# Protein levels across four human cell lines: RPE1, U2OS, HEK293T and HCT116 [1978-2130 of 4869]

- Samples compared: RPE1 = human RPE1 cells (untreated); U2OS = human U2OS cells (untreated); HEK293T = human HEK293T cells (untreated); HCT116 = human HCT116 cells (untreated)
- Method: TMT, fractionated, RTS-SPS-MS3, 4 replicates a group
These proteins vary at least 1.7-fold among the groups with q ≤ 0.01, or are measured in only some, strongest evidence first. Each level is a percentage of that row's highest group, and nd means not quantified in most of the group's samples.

- EXTL2 – Exostosin-like 2 [Q9UBQ6]: RPE1 = 100, U2OS = 47, HEK293T = 29, HCT116 = 51
- KLHL25 – Kelch-like protein 25 [Q9H0H3]: RPE1 = 48, U2OS = 100, HEK293T = 41, HCT116 = 32
- PRKCD – Protein kinase C delta type [Q05655]: RPE1 = 40, U2OS = 52, HEK293T = 78, HCT116 = 100
- GLCCI1 – Glucocorticoid-induced transcript 1 protein [Q86VQ1]: RPE1 = 61, U2OS = 32, HEK293T = 100, HCT116 = 31
- CMSS1 – Protein CMSS1 [Q9BQ75]: RPE1 = 29, U2OS = 100, HEK293T = 88, HCT116 = 66
- AIDA – Axin interactor, dorsalization-associated protein [Q96BJ3]: RPE1 = 100, U2OS = 68, HEK293T = 46, HCT116 = 34
- TERF2IP – Telomeric repeat-binding factor 2-interacting protein 1 [Q9NYB0]: RPE1 = 36, U2OS = 52, HEK293T = 87, HCT116 = 100
- PCK2 – Phosphoenolpyruvate carboxykinase [GTP], mitochondrial [Q16822]: RPE1 = 34, U2OS = 100, HEK293T = 31, HCT116 = 65
- CHLSN – Protein cholesin [Q9BRJ6]: RPE1 = 81, U2OS = 100, HEK293T = 75, HCT116 = 30
- LRP6 – Low-density lipoprotein receptor-related protein 6 [O75581]: RPE1 = 62, U2OS = 100, HEK293T = 35, HCT116 = 41
- ATPAF1 – ATP synthase mitochondrial F1 complex assembly factor 1 [Q5TC12]: RPE1 = 39, U2OS = 32, HEK293T = 100, HCT116 = 40
- SMCR8 – Guanine nucleotide exchange protein SMCR8 [Q8TEV9]: RPE1 = 35, U2OS = 100, HEK293T = 64, HCT116 = 36
- AFDN – Afadin [P55196]: RPE1 = 57, U2OS = 66, HEK293T = 100, HCT116 = 37
- CAST – Calpastatin [P20810]: RPE1 = 100, U2OS = 62, HEK293T = 38, HCT116 = 64
- TMEM132A – Transmembrane protein 132A [Q24JP5]: RPE1 = 73, U2OS = 70, HEK293T = 31, HCT116 = 100
- PARN – Poly(A)-specific ribonuclease PARN [O95453]: RPE1 = 58, U2OS = 39, HEK293T = 64, HCT116 = 100
- TMEM63B – Mechanosensitive cation channel TMEM63B [Q5T3F8]: RPE1 = 66, U2OS = 100, HEK293T = 23, HCT116 = 55
- PACSIN3 – Protein kinase C and casein kinase substrate in neurons protein 3 [Q9UKS6]: RPE1 = 66, U2OS = 100, HEK293T = 33, HCT116 = 63
- TLE1 – Transducin-like enhancer protein 1 [Q04724]: RPE1 = 55, U2OS = 41, HEK293T = 100, HCT116 = 31
- OSBPL10 – Oxysterol-binding protein-related protein 10 [Q9BXB5]: RPE1 = 41, U2OS = 100, HEK293T = 35, HCT116 = 43
- NUF2 – Kinetochore protein Nuf2 [Q9BZD4]: RPE1 = 81, U2OS = 100, HEK293T = 46, HCT116 = 38
- INPPL1 – Phosphatidylinositol 3,4,5-trisphosphate 5-phosphatase 2 [O15357]: RPE1 = 100, U2OS = 90, HEK293T = 52, HCT116 = 38
- MLX – Max-like protein X [Q9UH92]: RPE1 = 38, U2OS = 35, HEK293T = 100, HCT116 = 93
- ZCCHC3 – Zinc finger CCHC domain-containing protein 3 [Q9NUD5]: RPE1 = 33, U2OS = 66, HEK293T = 100, HCT116 = 43
- LRATD2 – Protein LRATD2 [Q96KN1]: RPE1 = 31, U2OS = 56, HEK293T = 100, HCT116 = 42
- CRELD1 – Protein disulfide isomerase CRELD1 [Q96HD1]: RPE1 = 54, U2OS = 100, HEK293T = 33, HCT116 = 27
- METTL15 – 12S rRNA N(4)-cytidine methyltransferase METTL15 [A6NJ78]: RPE1 = 38, U2OS = 41, HEK293T = 49, HCT116 = 100
- ANTXR1 – Anthrax toxin receptor 1 [Q9H6X2]: RPE1 = 100, U2OS = 67, HEK293T = 29, HCT116 = 43
- PALS1 – Protein PALS1 [Q8N3R9]: RPE1 = 100, U2OS = 85, HEK293T = 58, HCT116 = 38
- TRMT10C – tRNA methyltransferase 10 homolog C [Q7L0Y3]: RPE1 = 40, U2OS = 61, HEK293T = 100, HCT116 = 83
- IFT56 – Intraflagellar transport protein 56 [A0AVF1]: RPE1 = 38, U2OS = 39, HEK293T = 100, HCT116 = 56
- GOLM2 – Protein GOLM2 [Q6P4E1]: RPE1 = 100, U2OS = 34, HEK293T = 35, HCT116 = 64
- TSC22D1 – TSC22 domain family protein 1 [Q15714]: RPE1 = 100, U2OS = 39, HEK293T = 28, HCT116 = 43
- SURF4 – Surfeit locus protein 4 [O15260]: RPE1 = 100, U2OS = 64, HEK293T = 29, HCT116 = 43
- LARS2 – Leucine--tRNA ligase, mitochondrial [Q15031]: RPE1 = 39, U2OS = 37, HEK293T = 100, HCT116 = 56
- GTPBP1 – GTP-binding protein 1 [O00178]: RPE1 = 52, U2OS = 43, HEK293T = 100, HCT116 = 37
- PFN1 – Profilin-1 [P07737]: RPE1 = 100, U2OS = 48, HEK293T = 23, HCT116 = 41
- FBXO22 – F-box only protein 22 [Q8NEZ5]: RPE1 = 26, U2OS = 100, HEK293T = 56, HCT116 = 69
- TJP2 – Tight junction protein 2 [Q9UDY2]: RPE1 = 100, U2OS = 95, HEK293T = 46, HCT116 = 42
- PI4KB – Phosphatidylinositol 4-kinase beta [Q9UBF8]: RPE1 = 51, U2OS = 43, HEK293T = 100, HCT116 = 36
- WLS – Protein wntless homolog [Q5T9L3]: RPE1 = 100, U2OS = 44, HEK293T = 55, HCT116 = 35
- GPATCH4 – G patch domain-containing protein 4 [Q5T3I0]: RPE1 = 37, U2OS = 53, HEK293T = 100, HCT116 = 70
- PTPN9 – Tyrosine-protein phosphatase non-receptor type 9 [P43378]: RPE1 = 100, U2OS = 36, HEK293T = 65, HCT116 = 54
- ESRRA – Steroid hormone receptor ERR1 [P11474]: RPE1 = 36, U2OS = 36, HEK293T = 66, HCT116 = 100
- YJU2B – Probable splicing factor YJU2B [P13994]: RPE1 = 94, U2OS = 33, HEK293T = 100, HCT116 = 96
- MAGED1 – Melanoma-associated antigen D1 [Q9Y5V3]: RPE1 = 87, U2OS = 87, HEK293T = 100, HCT116 = 36
- ERMP1 – Endoplasmic reticulum metallopeptidase 1 [Q7Z2K6]: RPE1 = 37, U2OS = 60, HEK293T = 59, HCT116 = 100
- HIP1R – Huntingtin-interacting protein 1-related protein [O75146]: RPE1 = 40, U2OS = 100, HEK293T = 55, HCT116 = 99
- MFSD10 – Major facilitator superfamily domain-containing protein 10 [Q14728]: RPE1 = 100, U2OS = 58, HEK293T = 30, HCT116 = 50
- DNAAF2 – Protein kintoun [Q9NVR5]: RPE1 = 40, U2OS = 100, HEK293T = 45, HCT116 = 34
- DYNLT2B – Dynein light chain Tctex-type protein 2B [Q8WW35]: RPE1 = 100, U2OS = 30, HEK293T = 97, HCT116 = 46
- OSCP1 – Protein OSCP1 [Q8WVF1]: RPE1 = 100, U2OS = 34, HEK293T = 90, HCT116 = 68
- CCDC28A – Coiled-coil domain-containing protein 28A [Q8IWP9]: RPE1 = 41, U2OS = 51, HEK293T = 100, HCT116 = 26
- PXK – PX domain-containing protein kinase-like protein [Q7Z7A4]: RPE1 = 100, U2OS = 47, HEK293T = 62, HCT116 = 34
- ENO3 – Beta-enolase [P13929]: RPE1 = 77, U2OS = 100, HEK293T = 34, HCT116 = 51
- TIAM1 – Rho guanine nucleotide exchange factor TIAM1 [Q13009]: RPE1 = 34, U2OS = 73, HEK293T = 70, HCT116 = 100
- ARAP2 – Arf-GAP with Rho-GAP domain, ANK repeat and PH domain-containing protein 2 [Q8WZ64]: RPE1 = 59, U2OS = 100, HEK293T = 29, HCT116 = 37
- CLK2 – Dual specificity protein kinase CLK2 [P49760]: RPE1 = 30, U2OS = 43, HEK293T = 100, HCT116 = 46
- DAPK3 – Death-associated protein kinase 3 [O43293]: RPE1 = 100, U2OS = 64, HEK293T = 35, HCT116 = 51
- PTMA – Prothymosin alpha [P06454]: RPE1 = 27, U2OS = 37, HEK293T = 54, HCT116 = 100
- PLOD1 – Procollagen-lysine,2-oxoglutarate 5-dioxygenase 1 [Q02809]: RPE1 = 100, U2OS = 94, HEK293T = 39, HCT116 = 68
- PIN4 – Peptidyl-prolyl cis-trans isomerase NIMA-interacting 4 [Q9Y237]: RPE1 = 41, U2OS = 33, HEK293T = 100, HCT116 = 32
- BOP1 – Ribosome biogenesis protein BOP1 [Q14137]: RPE1 = 40, U2OS = 88, HEK293T = 65, HCT116 = 100
- CDCA7L – Cell division cycle-associated 7-like protein [Q96GN5]: RPE1 = 54, U2OS = 34, HEK293T = 43, HCT116 = 100
- INSR – Insulin receptor [P06213]: RPE1 = 61, U2OS = 38, HEK293T = 86, HCT116 = 100
- FBXL18 – F-box/LRR-repeat protein 18 [Q96ME1]: RPE1 = 49, U2OS = 100, HEK293T = 36, HCT116 = 43
- PNKP – Bifunctional polynucleotide phosphatase/kinase [Q96T60]: RPE1 = 100, U2OS = 60, HEK293T = 28, HCT116 = 36
- PLXND1 – Plexin-D1 [Q9Y4D7]: RPE1 = 100, U2OS = 87, HEK293T = 36, HCT116 = 45
- IKBKB – Inhibitor of nuclear factor kappa-B kinase subunit beta [O14920]: RPE1 = 100, U2OS = 44, HEK293T = 48, HCT116 = 37
- WASH2P – WAS protein family homolog 2 [Q6VEQ5]: RPE1 = 100, U2OS = 93, HEK293T = 62, HCT116 = 38
- PKLR – Pyruvate kinase PKLR [P30613]: RPE1 = 100, U2OS = 70, HEK293T = 30, HCT116 = 44
- IREB2 – Iron-responsive element-binding protein 2 [P48200]: RPE1 = 36, U2OS = 79, HEK293T = 35, HCT116 = 100
- COMMD1 – COMM domain-containing protein 1 [Q8N668]: RPE1 = 100, U2OS = 98, HEK293T = 35, HCT116 = 29
- SNX29 – Sorting nexin-29 [Q8TEQ0]: RPE1 = 100, U2OS = 48, HEK293T = 88, HCT116 = 35
- DECR2 – Peroxisomal 2,4-dienoyl-CoA reductase [(3E)-enoyl-CoA-producing] [Q9NUI1]: RPE1 = 100, U2OS = 31, HEK293T = 44, HCT116 = 35
- HLCS – Biotin--protein ligase [P50747]: RPE1 = 68, U2OS = 31, HEK293T = 100, HCT116 = 71
- POLR3G – DNA-directed RNA polymerase III subunit RPC7 [O15318]: RPE1 = 29, U2OS = 61, HEK293T = 84, HCT116 = 100
- PPP1R12C – Protein phosphatase 1 regulatory subunit 12C [Q9BZL4]: RPE1 = 100, U2OS = 47, HEK293T = 35, HCT116 = 56
- ATAD3B – ATPase family AAA domain-containing protein 3B [Q5T9A4]: RPE1 = 74, U2OS = 40, HEK293T = 100, HCT116 = 96
- KRR1 – KRR1 small subunit processome component homolog [Q13601]: RPE1 = 33, U2OS = 44, HEK293T = 62, HCT116 = 100
- POMP – Proteasome maturation protein [Q9Y244]: RPE1 = 74, U2OS = 83, HEK293T = 17, HCT116 = 100
- FAM210A – Protein FAM210A [Q96ND0]: RPE1 = 35, U2OS = 100, HEK293T = 31, HCT116 = 38
- PBX2 – Pre-B-cell leukemia transcription factor 2 [P40425]: RPE1 = 36, U2OS = 59, HEK293T = 100, HCT116 = 41
- MYORG – Myogenesis-regulating glycosidase [Q6NSJ0]: RPE1 = 44, U2OS = 100, HEK293T = 34, HCT116 = 50
- EDRF1 – Erythroid differentiation-related factor 1 [Q3B7T1]: RPE1 = 40, U2OS = 46, HEK293T = 94, HCT116 = 100
- TMEM38B – Trimeric intracellular cation channel type B [Q9NVV0]: RPE1 = 30, U2OS = 70, HEK293T = 100, HCT116 = 63
- WASHC3 – WASH complex subunit 3 [Q9Y3C0]: RPE1 = 100, U2OS = 68, HEK293T = 50, HCT116 = 31
- RBM15B – Putative RNA-binding protein 15B [Q8NDT2]: RPE1 = 99, U2OS = 72, HEK293T = 100, HCT116 = 41
- YTHDC2 – 3'-5' RNA helicase YTHDC2 [Q9H6S0]: RPE1 = 45, U2OS = 40, HEK293T = 100, HCT116 = 69
- FMR1 – Fragile X messenger ribonucleoprotein 1 [Q06787]: RPE1 = 41, U2OS = 39, HEK293T = 100, HCT116 = 45
- NOS1AP – Carboxyl-terminal PDZ ligand of neuronal nitric oxide synthase protein [O75052]: RPE1 = 46, U2OS = 30, HEK293T = 85, HCT116 = 100
- DUSP3 – Dual specificity protein phosphatase 3 [P51452]: RPE1 = 77, U2OS = 100, HEK293T = 62, HCT116 = 37
- TMEM263 – Transmembrane protein 263 [Q8WUH6]: RPE1 = 100, U2OS = 48, HEK293T = 65, HCT116 = 36
- MTPAP – Poly(A) RNA polymerase, mitochondrial [Q9NVV4]: RPE1 = 40, U2OS = 77, HEK293T = 61, HCT116 = 100
- PSME1 – Proteasome activator complex subunit 1 [Q06323]: RPE1 = 100, U2OS = 78, HEK293T = 39, HCT116 = 90
- FAHD2A – Oxaloacetate tautomerase FAHD2A, mitochondrial [Q96GK7]: RPE1 = 75, U2OS = 100, HEK293T = 31, HCT116 = 29
- BPGM – Bisphosphoglycerate mutase [P07738]: RPE1 = 100, U2OS = 33, HEK293T = 93, HCT116 = 32
- DNPH1 – 5-hydroxymethyl-dUMP N-hydrolase [O43598]: RPE1 = 31, U2OS = 30, HEK293T = 100, HCT116 = 60
- TASOR2 – Protein TASOR 2 [Q5VWN6]: RPE1 = 41, U2OS = 54, HEK293T = 76, HCT116 = 100
- LPCAT4 – Lysophospholipid acyltransferase LPCAT4 [Q643R3]: RPE1 = 73, U2OS = 88, HEK293T = 36, HCT116 = 100
- RNF170 – E3 ubiquitin-protein ligase RNF170 [Q96K19]: RPE1 = 100, U2OS = 33, HEK293T = 72, HCT116 = 46
- MPP1 – 55 kDa erythrocyte membrane protein [Q00013]: RPE1 = 100, U2OS = 66, HEK293T = 81, HCT116 = 30
- RRP9 – U3 small nucleolar RNA-interacting protein 2 [O43818]: RPE1 = 38, U2OS = 72, HEK293T = 64, HCT116 = 100
- MYO9B – Unconventional myosin-IXb [Q13459]: RPE1 = 100, U2OS = 54, HEK293T = 38, HCT116 = 66
- MCM9 – DNA helicase MCM9 [Q9NXL9]: RPE1 = 27, U2OS = 26, HEK293T = 100, HCT116 = 40
- GAPDH – Glyceraldehyde-3-phosphate dehydrogenase [P04406]: RPE1 = 100, U2OS = 91, HEK293T = 30, HCT116 = 49
- DGKQ – Diacylglycerol kinase theta [P52824]: RPE1 = 95, U2OS = 34, HEK293T = 48, HCT116 = 100
- MYBL2 – Myb-related protein B [P10244]: RPE1 = 37, U2OS = 91, HEK293T = 100, HCT116 = 50
- ARHGAP5 – Rho GTPase-activating protein 5 [Q13017]: RPE1 = 58, U2OS = 100, HEK293T = 71, HCT116 = 40
- MID2 – Probable E3 ubiquitin-protein ligase MID2 [Q9UJV3]: RPE1 = 90, U2OS = 30, HEK293T = 100, HCT116 = 59
- GLRX2 – Glutaredoxin-2, mitochondrial [Q9NS18]: RPE1 = 85, U2OS = 27, HEK293T = 75, HCT116 = 100
- USP28 – Ubiquitin carboxyl-terminal hydrolase 28 [Q96RU2]: RPE1 = 45, U2OS = 83, HEK293T = 100, HCT116 = 40
- ZNF24 – Zinc finger protein 24 [P17028]: RPE1 = 30, U2OS = 32, HEK293T = 100, HCT116 = 50
- SRPRA – Signal recognition particle receptor subunit alpha [P08240]: RPE1 = 100, U2OS = 48, HEK293T = 41, HCT116 = 56
- DNAH10 – Dynein axonemal heavy chain 10 [Q8IVF4]: RPE1 = 100, U2OS = 34, HEK293T = 28, HCT116 = 28
- A0A0B4J2A0 – FGGY_N domain-containing protein: RPE1 = 37, U2OS = 33, HEK293T = 81, HCT116 = 100
- DAGLB – Diacylglycerol lipase-beta [Q8NCG7]: RPE1 = 41, U2OS = 100, HEK293T = 39, HCT116 = 38
- FARP1 – FERM, ARHGEF and pleckstrin domain-containing protein 1 [Q9Y4F1]: RPE1 = 100, U2OS = 38, HEK293T = 60, HCT116 = 72
- PIBF1 – Progesterone-induced-blocking factor 1 [Q8WXW3]: RPE1 = 65, U2OS = 36, HEK293T = 100, HCT116 = 72
- MVD – Diphosphomevalonate decarboxylase [P53602]: RPE1 = 41, U2OS = 87, HEK293T = 43, HCT116 = 100
- ADA – Adenosine deaminase [P00813]: RPE1 = 48, U2OS = 100, HEK293T = 34, HCT116 = 52
- TBCE – Tubulin-specific chaperone E [Q15813]: RPE1 = 61, U2OS = 60, HEK293T = 100, HCT116 = 39
- ARL13B – ADP-ribosylation factor-like protein 13B [Q3SXY8]: RPE1 = 36, U2OS = 45, HEK293T = 100, HCT116 = 35
- SLC38A2 – Sodium-coupled neutral amino acid symporter 2 [Q96QD8]: RPE1 = 76, U2OS = 36, HEK293T = 39, HCT116 = 100
- DIXDC1 – Dixin [Q155Q3]: RPE1 = 100, U2OS = 42, HEK293T = 38, HCT116 = 34
- WDR12 – Ribosome biogenesis protein WDR12 [Q9GZL7]: RPE1 = 37, U2OS = 83, HEK293T = 69, HCT116 = 100
- PSMG1 – Proteasome assembly chaperone 1 [O95456]: RPE1 = 64, U2OS = 38, HEK293T = 67, HCT116 = 100
- MYH10 – Myosin-10 [P35580]: RPE1 = 99, U2OS = 64, HEK293T = 100, HCT116 = 39
- ZDHHC13 – Palmitoyltransferase ZDHHC13 [Q8IUH4]: RPE1 = 100, U2OS = 37, HEK293T = 45, HCT116 = 97
- TOR1A – Torsin-1A [O14656]: RPE1 = 100, U2OS = 61, HEK293T = 40, HCT116 = 39
- HSD17B11 – Estradiol 17-beta-dehydrogenase 11 [Q8NBQ5]: RPE1 = 37, U2OS = 100, HEK293T = 48, HCT116 = 79
- UBE2H – Ubiquitin-conjugating enzyme E2 H [P62256]: RPE1 = 63, U2OS = 28, HEK293T = 34, HCT116 = 100
- LANCL2 – LanC-like protein 2 [Q9NS86]: RPE1 = 47, U2OS = 100, HEK293T = 42, HCT116 = 42
- CHAF1B – Chromatin assembly factor 1 subunit B [Q13112]: RPE1 = 43, U2OS = 34, HEK293T = 100, HCT116 = 78
- ITPR2 – Inositol 1,4,5-trisphosphate-gated calcium channel ITPR2 [Q14571]: RPE1 = 56, U2OS = 36, HEK293T = 100, HCT116 = 44
- GEMIN2 – Gem-associated protein 2 [O14893]: RPE1 = 30, U2OS = 54, HEK293T = 100, HCT116 = 51
- GNS – N-acetylglucosamine-6-sulfatase [P15586]: RPE1 = 100, U2OS = 68, HEK293T = 42, HCT116 = 36
- CARS2 – Probable cysteine--tRNA ligase, mitochondrial [Q9HA77]: RPE1 = 100, U2OS = 34, HEK293T = 57, HCT116 = 50
- PRKAA1 – 5'-AMP-activated protein kinase catalytic subunit alpha-1 [Q13131]: RPE1 = 59, U2OS = 100, HEK293T = 40, HCT116 = 54
- SFMBT1 – Scm-like with four MBT domains protein 1 [Q9UHJ3]: RPE1 = 33, U2OS = 57, HEK293T = 71, HCT116 = 100
- HAX1 – HCLS1-associated protein X-1 [O00165]: RPE1 = 40, U2OS = 39, HEK293T = 100, HCT116 = 30
- ADD3 – Gamma-adducin [Q9UEY8]: RPE1 = 86, U2OS = 100, HEK293T = 69, HCT116 = 39
- FADS1 – Acyl-CoA (8-3)-desaturase [O60427]: RPE1 = 92, U2OS = 100, HEK293T = 46, HCT116 = 39
- SURF1 – Surfeit locus protein 1 [Q15526]: RPE1 = 50, U2OS = 63, HEK293T = 37, HCT116 = 100
- RPS6KB1 – Ribosomal protein S6 kinase beta-1 [P23443]: RPE1 = 38, U2OS = 67, HEK293T = 75, HCT116 = 100
- SOAT1 – Sterol O-acyltransferase 1 [P35610]: RPE1 = 100, U2OS = 63, HEK293T = 46, HCT116 = 36
- PPA2 – Inorganic pyrophosphatase 2, mitochondrial [Q9H2U2]: RPE1 = 85, U2OS = 40, HEK293T = 100, HCT116 = 81
- EDEM3 – ER degradation-enhancing alpha-mannosidase-like protein 3 [Q9BZQ6]: RPE1 = 100, U2OS = 40, HEK293T = 68, HCT116 = 52
- PALM – Paralemmin-1 [O75781]: RPE1 = 34, U2OS = 100, HEK293T = 48, HCT116 = 84
- TMEM161A – Transmembrane protein 161A [Q9NX61]: RPE1 = 36, U2OS = 25, HEK293T = 69, HCT116 = 100
- SAMD11 – Sterile alpha motif domain-containing protein 11 [Q96NU1]: RPE1 = 100, U2OS = 51, HEK293T = 36, HCT116 = 33
- SRXN1 – Sulfiredoxin-1 [Q9BYN0]: RPE1 = 91, U2OS = 100, HEK293T = 25, HCT116 = 61
- LIG4 – DNA ligase 4 [P49917]: RPE1 = 100, U2OS = 64, HEK293T = 36, HCT116 = 67